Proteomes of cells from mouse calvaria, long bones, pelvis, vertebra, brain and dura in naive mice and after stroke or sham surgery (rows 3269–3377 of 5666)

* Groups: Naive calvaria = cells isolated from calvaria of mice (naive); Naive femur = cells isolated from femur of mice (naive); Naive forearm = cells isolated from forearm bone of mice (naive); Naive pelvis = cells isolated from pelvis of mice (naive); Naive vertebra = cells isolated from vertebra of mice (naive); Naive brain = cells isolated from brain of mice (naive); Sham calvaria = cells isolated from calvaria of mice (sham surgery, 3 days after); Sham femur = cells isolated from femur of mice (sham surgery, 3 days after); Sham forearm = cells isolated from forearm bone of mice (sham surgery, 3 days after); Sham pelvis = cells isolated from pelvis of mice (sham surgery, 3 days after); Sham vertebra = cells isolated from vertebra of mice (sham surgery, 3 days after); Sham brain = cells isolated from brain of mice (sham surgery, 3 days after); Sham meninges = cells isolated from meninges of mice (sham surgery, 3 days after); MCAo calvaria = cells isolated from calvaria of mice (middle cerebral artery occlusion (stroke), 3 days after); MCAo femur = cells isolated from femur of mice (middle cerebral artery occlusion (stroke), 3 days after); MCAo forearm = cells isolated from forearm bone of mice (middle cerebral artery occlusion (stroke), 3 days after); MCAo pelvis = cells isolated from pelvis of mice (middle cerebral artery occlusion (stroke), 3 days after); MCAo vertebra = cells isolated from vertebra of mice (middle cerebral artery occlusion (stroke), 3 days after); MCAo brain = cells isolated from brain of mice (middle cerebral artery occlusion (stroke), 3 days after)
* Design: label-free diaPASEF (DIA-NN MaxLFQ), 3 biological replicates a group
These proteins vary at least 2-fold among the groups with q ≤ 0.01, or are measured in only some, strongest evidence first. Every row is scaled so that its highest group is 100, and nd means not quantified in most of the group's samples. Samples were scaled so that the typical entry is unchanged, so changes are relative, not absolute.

| gene name | Naive calvaria | Naive femur | Naive forearm | Naive pelvis | Naive vertebra | Naive brain | Sham calvaria | Sham femur | Sham forearm | Sham pelvis | Sham vertebra | Sham brain | Sham meninges | MCAo calvaria | MCAo femur | MCAo forearm | MCAo pelvis | MCAo vertebra | MCAo brain |
| --- | --- | --- | --- | --- | --- | --- | --- | --- | --- | --- | --- | --- | --- | --- | --- | --- | --- | --- | --- |
| Scrn3 | 54 | 59 | 53 | 55 | 56 | 83 | nd | 44 | 38 | 48 | 44 | 78 | nd | 34 | 47 | 49 | 46 | 42 | 100 |
| Tor1b | 48 | 36 | 25 | 25 | 35 | nd | nd | 17 | 18 | 29 | 27 | nd | 100 | 40 | 39 | 37 | 32 | 32 | 21 |
| Nt5c2 | 41 | 35 | 32 | 31 | 33 | 25 | 31 | 37 | 43 | 36 | 36 | 18 | 23 | 35 | 100 | 31 | 36 | 30 | 22 |
| Tie1 | 60 | nd | nd | nd | nd | nd | 100 | nd | nd | nd | nd | nd | 71 | 78 | nd | nd | 11 | nd | nd |
| Nln | 38 | 38 | 45 | 43 | 44 | 89 | 55 | 40 | 41 | 52 | 49 | 83 | 44 | 42 | 63 | 45 | 56 | 51 | 100 |
| Slbp | 39 | 100 | 77 | 66 | 44 | nd | nd | 77 | 89 | 55 | 33 | nd | nd | nd | 39 | 23 | 89 | 28 | nd |
| Rab5b | 46 | 45 | 39 | 40 | 32 | 82 | 50 | 37 | 49 | 39 | 47 | 84 | 66 | 64 | 31 | 48 | 38 | 46 | 100 |
| Atg4a | nd | 20 | 19 | nd | 12 | nd | nd | 45 | 27 | 30 | 41 | nd | nd | 25 | 100 | 25 | 37 | 36 | nd |
| Dnaja1 | 41 | 48 | 62 | 58 | 50 | 90 | 52 | 62 | 63 | 48 | 51 | 58 | 29 | 32 | 40 | 49 | 59 | 48 | 100 |
| Sephs2 | 56 | 46 | 54 | 50 | 48 | 28 | 70 | 47 | 43 | 50 | 43 | 27 | nd | 100 | 44 | 73 | 81 | 66 | 36 |
| Vta1 | 68 | 66 | 67 | 62 | 56 | 93 | 41 | 59 | 49 | 51 | 40 | 83 | nd | 39 | 44 | 74 | 66 | 47 | 100 |
| Galnt2 | 92 | 47 | 62 | 54 | 70 | nd | 100 | 41 | 47 | 57 | 49 | 28 | 93 | 53 | nd | 55 | 58 | 64 | nd |
| Siglec1 | 64 | 81 | 68 | 81 | 80 | nd | 59 | 80 | 72 | 100 | 84 | nd | 72 | 66 | 90 | 87 | 96 | 73 | 30 |
| Mob4 | nd | 32 | 41 | 42 | 37 | 97 | 68 | 45 | 30 | 42 | 50 | 100 | nd | 65 | nd | 43 | 55 | 44 | 86 |
| Hbs1l | 26 | 55 | 47 | 52 | 52 | 29 | nd | 51 | 54 | 52 | 38 | 100 | nd | nd | 48 | 41 | 43 | 40 | 51 |
| Gpx7 | 59 | nd | 45 | nd | 46 | nd | nd | nd | nd | 100 | 20 | nd | 74 | nd | nd | nd | nd | nd | nd |
| Lamtor3 | 66 | 57 | 48 | 59 | 63 | 28 | 45 | 71 | 68 | 100 | 88 | 37 | 68 | 67 | 45 | 59 | 57 | 67 | 38 |
| Mtmr9 | nd | nd | 32 | 34 | 24 | 100 | 76 | 35 | 28 | 26 | 33 | 80 | nd | nd | 48 | 33 | 30 | 35 | 98 |
| Fut11 | 54 | 50 | 43 | 48 | 42 | 31 | 52 | 36 | 23 | 37 | 29 | 29 | 100 | nd | 24 | 37 | 35 | 35 | 26 |
| Ddx6 | 100 | 66 | 80 | 72 | 69 | 59 | 60 | 76 | 72 | 62 | 71 | 46 | 27 | 65 | 61 | 56 | 81 | 85 | 37 |
| Slu7 | nd | 18 | 15 | 15 | 17 | nd | nd | 14 | 19 | 15 | 23 | nd | nd | nd | 17 | 19 | 18 | nd | 100 |
| Smim8 | nd | nd | 36 | 55 | 48 | 20 | nd | 100 | nd | 75 | 46 | 21 | 29 | nd | nd | nd | 7 | nd | 17 |
| Calhm6 | 100 | nd | 16 | 25 | 32 | nd | 47 | nd | 14 | nd | nd | nd | 38 | nd | nd | nd | nd | nd | nd |
| Bzw2 | 76 | 82 | 83 | 75 | 87 | 44 | 47 | 100 | 90 | 88 | 69 | 42 | nd | 84 | 51 | 81 | 76 | 88 | 32 |
| Rpa2 | 93 | 70 | 70 | 67 | 60 | nd | 92 | 73 | 69 | 60 | 60 | nd | nd | 92 | 84 | 100 | 94 | 70 | 22 |
| Ddx19b | nd | nd | nd | nd | nd | 16 | nd | 8 | 9 | nd | 7 | 100 | nd | nd | 12 | 11 | 19 | nd | 22 |
| Srpra | 60 | 47 | 57 | 48 | 51 | 38 | 83 | 63 | 55 | 61 | 58 | 26 | 100 | 34 | 61 | 61 | 56 | 59 | nd |
| Spata45 | nd | 20 | nd | nd | nd | 32 | nd | 26 | 33 | 24 | 35 | 100 | nd | nd | 70 | 33 | 27 | nd | 79 |
| Sec23a | 41 | 35 | 32 | 34 | 33 | 77 | 61 | 39 | 47 | 43 | 52 | 97 | 100 | 42 | 43 | 44 | 44 | 49 | 60 |
| Grwd1 | 89 | 83 | 87 | 81 | 65 | 18 | nd | 74 | 66 | 91 | 81 | nd | nd | 44 | 95 | 94 | 100 | 53 | nd |
| Cpsf4 | 25 | 39 | 31 | 42 | 29 | nd | nd | 100 | 53 | 71 | 41 | nd | nd | nd | 56 | 38 | 59 | 38 | nd |
| Ifi47 | 100 | 83 | 90 | 83 | 65 | nd | 38 | 84 | 67 | 58 | 45 | nd | nd | 86 | 66 | 97 | 88 | 63 | 75 |
| Plxnb2 | 49 | 39 | 35 | 37 | 44 | 60 | 93 | 31 | 27 | 27 | 36 | 51 | 100 | 63 | 55 | 35 | 33 | 37 | 53 |
| Map7d2 | nd | 18 | 21 | 21 | 68 | 44 | nd | 15 | nd | nd | 17 | 100 | nd | nd | nd | nd | nd | nd | 68 |
| Ube2h | 78 | 92 | 100 | 90 | 80 | 45 | 36 | 74 | 92 | 89 | 69 | 25 | nd | 72 | 39 | 90 | 93 | 69 | 69 |
| Thsd1 | nd | 43 | 31 | 34 | 40 | 66 | nd | 32 | 40 | 31 | 59 | nd | 89 | 64 | 73 | 100 | 53 | 65 | 97 |
| Ddx54 | nd | nd | nd | 30 | 40 | nd | nd | 27 | 41 | 22 | 45 | 100 | nd | nd | nd | 23 | 15 | 33 | nd |
| Cript | nd | 32 | 30 | 28 | 25 | nd | nd | 29 | 19 | nd | nd | 100 | nd | nd | nd | nd | nd | nd | 26 |
| Aldoart2 | 58 | 62 | 72 | 100 | 77 | 62 | 60 | 77 | 53 | 66 | 64 | 62 | 21 | 61 | 26 | 76 | 81 | 50 | 58 |
| Prmt6 | nd | nd | 28 | nd | nd | nd | nd | 11 | nd | 27 | 13 | nd | nd | nd | 100 | 24 | 30 | nd | nd |
| Hpcal4 | nd | nd | nd | nd | nd | 35 | nd | nd | nd | nd | nd | 80 | nd | nd | nd | nd | nd | nd | 100 |
| Ppox | 97 | 84 | 89 | 83 | 99 | 44 | 79 | 93 | 96 | 100 | 100 | 27 | 70 | 87 | 86 | 73 | 92 | 78 | 36 |
| Otc | 71 | 39 | 33 | 40 | 38 | nd | 100 | 30 | 35 | 47 | 35 | nd | nd | 73 | 40 | 36 | 39 | 38 | nd |
| Rnf11 | nd | 22 | 12 | nd | 17 | 83 | nd | 18 | nd | 26 | 12 | 78 | nd | nd | 51 | 12 | nd | nd | 100 |
| Rer1 | 62 | 27 | 42 | 40 | 38 | 33 | 100 | 39 | 49 | 36 | 69 | 58 | 95 | 87 | 63 | 36 | 72 | 74 | 27 |
| Cops4 | 54 | 49 | 47 | 43 | 44 | 86 | 62 | 38 | 43 | 37 | 40 | 68 | 52 | 60 | 50 | 52 | 52 | 46 | 100 |
| Rpe | 50 | 67 | 70 | 71 | 62 | nd | 42 | 100 | 80 | 95 | 60 | 19 | nd | 54 | 23 | 67 | 58 | 38 | 27 |
| Copb1 | 100 | 65 | 74 | 69 | 66 | 41 | 77 | 57 | 61 | 56 | 61 | 39 | 82 | 92 | 46 | 68 | 84 | 82 | 32 |
| Prps2 | 74 | 50 | 60 | 46 | 47 | 79 | 66 | 47 | 41 | 39 | 31 | 53 | 100 | 84 | 36 | 50 | 50 | 44 | 62 |
| Nup37 | 100 | 52 | 67 | 56 | 50 | 46 | 97 | 63 | 65 | 66 | 57 | 30 | 100 | 95 | 55 | 66 | 70 | 64 | 56 |
| Ciapin1 | 71 | 69 | 58 | 64 | 47 | 52 | nd | 55 | 77 | 45 | 63 | 100 | nd | 91 | 85 | 60 | 58 | 50 | 77 |
| Mtmr6 | nd | 28 | 29 | 30 | 20 | 44 | 100 | 40 | 46 | 39 | 32 | 48 | nd | 33 | 28 | 27 | 30 | 38 | 31 |
| Gigyf2 | 56 | 100 | 83 | 69 | 65 | 27 | nd | 76 | 79 | 74 | 61 | 35 | nd | nd | 58 | 63 | 68 | 56 | 45 |
| Rgs10 | 30 | 73 | 61 | 59 | 48 | 33 | 57 | 59 | 98 | 68 | 57 | 53 | nd | 100 | 90 | 64 | 62 | 60 | 71 |
| Stat3 | 64 | 50 | 58 | 57 | 56 | 30 | 95 | 66 | 68 | 64 | 66 | 36 | 78 | 100 | 64 | 77 | 87 | 87 | 28 |
| Ube2l6 | 51 | 69 | 52 | 72 | 44 | nd | 41 | 61 | 52 | 56 | 34 | nd | nd | 74 | 100 | 62 | 42 | 42 | nd |
| Fndc3b | nd | nd | nd | nd | 30 | nd | nd | 22 | nd | 10 | 14 | nd | nd | nd | nd | nd | nd | 100 | nd |
| Triobp | 41 | 49 | 45 | 50 | 44 | 100 | nd | 43 | 55 | 48 | 45 | nd | nd | 47 | 45 | 49 | 45 | 48 | nd |
| Ly9 | nd | 54 | 54 | 62 | 50 | nd | nd | 26 | nd | 34 | 23 | nd | nd | nd | 100 | 46 | 48 | 48 | nd |
| Serpina3k | 35 | 38 | 28 | 42 | 61 | nd | 43 | 31 | 32 | 38 | 52 | nd | 38 | 43 | 100 | 33 | 36 | 69 | nd |
| Papss2 | 70 | 53 | 63 | 67 | 49 | 27 | 82 | 63 | 85 | 62 | 68 | 52 | nd | nd | 100 | 72 | 88 | 91 | nd |
| Cdk10 | nd | nd | 13 | 28 | 100 | nd | nd | nd | nd | nd | 67 | nd | nd | nd | nd | nd | nd | 92 | nd |
| Tmem131 | nd | nd | nd | 26 | nd | nd | nd | 55 | 50 | 44 | 46 | nd | nd | nd | 100 | nd | nd | nd | nd |
| Psmd8 | 100 | 78 | 88 | 83 | 76 | 89 | 89 | 72 | 65 | 60 | 63 | 28 | 58 | 92 | 58 | 77 | 85 | 83 | 61 |
| Gstm3 | 38 | 25 | 25 | 26 | 35 | 56 | 33 | 73 | 40 | 21 | 41 | 91 | nd | 63 | 20 | nd | 31 | 45 | 100 |
| Canx | 43 | 59 | 54 | 51 | 51 | 43 | 62 | 73 | 77 | 69 | 73 | 88 | 59 | 42 | 29 | 60 | 58 | 46 | 100 |
| Hebp1 | 40 | 70 | 49 | 66 | 51 | 89 | 30 | 43 | 52 | 43 | 38 | 37 | 15 | 22 | 31 | 48 | 32 | 24 | 100 |
| 4930438A08Rik | nd | nd | nd | 20 | nd | nd | nd | 27 | 35 | 38 | 24 | nd | nd | nd | 100 | 24 | 29 | nd | nd |
| Cxadr | nd | nd | nd | nd | nd | 36 | nd | nd | nd | nd | nd | 61 | 22 | nd | nd | nd | nd | 100 | 68 |
| Hdlbp | 76 | 84 | 88 | 80 | 76 | 44 | 99 | 98 | 87 | 84 | 82 | 46 | 83 | 82 | 75 | 100 | 85 | 76 | 48 |
| Akr1b10 | 50 | 34 | 38 | 34 | 79 | 100 | nd | 32 | 26 | 29 | 54 | 88 | 41 | nd | 47 | 37 | 33 | 56 | 48 |
| Acot11 | nd | 46 | nd | nd | 46 | 100 | nd | 51 | 67 | nd | 36 | 89 | nd | nd | nd | 24 | 21 | 26 | 87 |
| Xpo1 | 100 | 70 | 83 | 80 | 70 | 58 | 84 | 65 | 71 | 63 | 66 | 43 | 71 | 88 | 70 | 68 | 85 | 81 | 42 |
| Oplah | nd | nd | 33 | nd | 24 | 100 | nd | nd | nd | nd | 29 | 68 | 47 | nd | nd | nd | nd | nd | 54 |
| Ehd2 | nd | 45 | 55 | 38 | 100 | 36 | 61 | 19 | 29 | 34 | 95 | nd | 84 | nd | nd | 42 | 33 | 86 | nd |
| Saraf | nd | nd | nd | nd | nd | 100 | nd | nd | nd | nd | 51 | nd | nd | nd | nd | nd | nd | 34 | 52 |
| Rasgrf1 | nd | 26 | nd | nd | 28 | 78 | nd | 29 | 19 | 22 | 18 | 55 | nd | nd | nd | 24 | nd | 26 | 100 |
| Psma1 | 72 | 67 | 75 | 70 | 61 | 55 | 82 | 69 | 70 | 58 | 72 | 42 | 33 | 69 | 93 | 84 | 100 | 84 | 52 |
| Q9D9H8 | nd | nd | nd | nd | nd | 100 | nd | nd | nd | nd | nd | 65 | nd | nd | nd | 20 | 25 | nd | 97 |
| Polr2e | 89 | 49 | 51 | 59 | 48 | 32 | 51 | 43 | 35 | 42 | 47 | 28 | nd | 100 | 75 | 75 | 81 | 57 | 34 |
| Pgs1 | nd | nd | 35 | nd | 65 | 100 | nd | 31 | 27 | 29 | 39 | 47 | 73 | nd | 30 | 39 | 43 | 50 | 78 |
| Eif3j1/Eif3j2 | 45 | 79 | 70 | 64 | 64 | 26 | 63 | 100 | 88 | 82 | 57 | 67 | 28 | 59 | 65 | 86 | 75 | 45 | 72 |
| Arap2 | nd | nd | nd | nd | 10 | 18 | 100 | 22 | 30 | nd | 22 | 12 | nd | nd | nd | nd | nd | 10 | 9 |
| Pde4a | nd | nd | nd | nd | nd | 92 | nd | 25 | 18 | nd | nd | 91 | nd | nd | 28 | nd | nd | nd | 100 |
| Pacsin3 | nd | nd | nd | 42 | 78 | 59 | nd | nd | nd | 37 | 69 | 66 | nd | nd | nd | nd | nd | 77 | 100 |
| Dnm2 | 96 | 76 | 84 | 83 | 78 | 54 | 66 | 82 | 69 | 77 | 69 | 79 | 51 | 96 | 96 | 100 | 94 | 78 | 40 |
| Pdss2 | nd | nd | nd | nd | nd | nd | nd | nd | nd | nd | nd | nd | nd | nd | 100 | nd | 14 | 13 | nd |
| Pycr2 | 31 | 47 | 40 | 45 | 46 | 44 | 66 | 39 | 43 | 49 | 57 | 26 | 100 | nd | 87 | 50 | 47 | 45 | 34 |
| Hnrnpll | 57 | 52 | 59 | 56 | 54 | nd | 100 | 75 | 94 | 76 | 91 | nd | 62 | 58 | 71 | 64 | 79 | 71 | 37 |
| Arhgef18 | 45 | 57 | 46 | 39 | 33 | 25 | 100 | 44 | 48 | 47 | 40 | nd | nd | 50 | 54 | 59 | 51 | 50 | 35 |
| Abcf2 | 89 | 83 | 84 | 81 | 77 | 57 | 74 | 99 | 96 | 97 | 90 | 54 | nd | 90 | 100 | 88 | 93 | 80 | 41 |
| Nfu1 | 35 | 50 | 35 | 45 | 51 | 73 | 41 | 67 | 57 | 70 | 68 | 78 | 50 | 29 | 47 | 42 | 38 | 40 | 100 |
| Plxnb1 | nd | nd | nd | nd | nd | 90 | nd | nd | nd | nd | 24 | 100 | nd | nd | nd | nd | nd | nd | 84 |
| Rfc1 | 69 | 75 | 73 | 81 | 51 | nd | 51 | 72 | 69 | 72 | 60 | nd | nd | 62 | 100 | 79 | 71 | 60 | nd |
| Ly6e | nd | nd | 35 | nd | nd | nd | 100 | 41 | 49 | 36 | 46 | 32 | nd | nd | nd | 26 | 24 | 19 | 14 |
| Kdelr2 | 35 | nd | 17 | nd | 14 | nd | nd | 14 | 21 | 15 | 26 | nd | 100 | 20 | nd | nd | 13 | 17 | nd |
| Tsc1 | nd | 43 | 55 | nd | nd | 93 | nd | 25 | 33 | 58 | 36 | 100 | nd | nd | 25 | 72 | 47 | nd | 86 |
| RO60 | nd | nd | 12 | nd | nd | 100 | nd | nd | nd | nd | nd | 52 | nd | nd | nd | nd | nd | nd | 81 |
| Insr | nd | 56 | 50 | nd | 65 | 100 | nd | 57 | 58 | 71 | 57 | 80 | nd | nd | 37 | 59 | 62 | 65 | 86 |
| Rapgef6 | nd | 49 | 33 | 58 | nd | 100 | nd | 38 | 52 | 52 | 44 | 19 | nd | nd | 40 | 48 | 55 | 43 | 47 |
| Rps27/Rps27l | 81 | 89 | 77 | 73 | 100 | 30 | 47 | 67 | 89 | 68 | 73 | 39 | 68 | 53 | 54 | 97 | 97 | 84 | 27 |
| Gatad2a | 38 | 85 | 81 | 79 | 45 | nd | 51 | 100 | 90 | 79 | 66 | nd | nd | 44 | 79 | 74 | 65 | 52 | nd |
| Gnl3l | 66 | 68 | 61 | 73 | 51 | 22 | nd | 59 | 65 | 80 | 61 | 36 | nd | nd | nd | nd | 100 | 59 | nd |
| Nsg1 | nd | nd | 92 | nd | nd | 19 | nd | 83 | nd | 100 | 72 | 31 | nd | nd | nd | nd | nd | nd | 25 |
| Tjp1 | nd | 35 | 27 | 21 | 34 | 54 | nd | 25 | 27 | 22 | 33 | 78 | 100 | 70 | 73 | 29 | nd | 53 | 90 |
| FRRS1 | 56 | 58 | 49 | 59 | 53 | nd | 51 | 24 | 34 | 32 | 31 | nd | nd | nd | 100 | 44 | 47 | 47 | nd |
| Exoc6 | 39 | 29 | 29 | 27 | 21 | 26 | 57 | 31 | 37 | 31 | 32 | 29 | nd | 40 | 100 | 31 | 35 | 28 | 20 |
| Gga3 | nd | 38 | 33 | 40 | 42 | 72 | nd | 38 | 49 | 39 | 39 | 94 | nd | nd | 48 | 41 | 33 | 33 | 100 |
| Emb | 40 | 57 | 50 | 56 | 52 | 48 | 49 | 71 | 77 | 94 | 67 | 39 | 100 | 51 | 63 | 69 | 75 | 56 | 82 |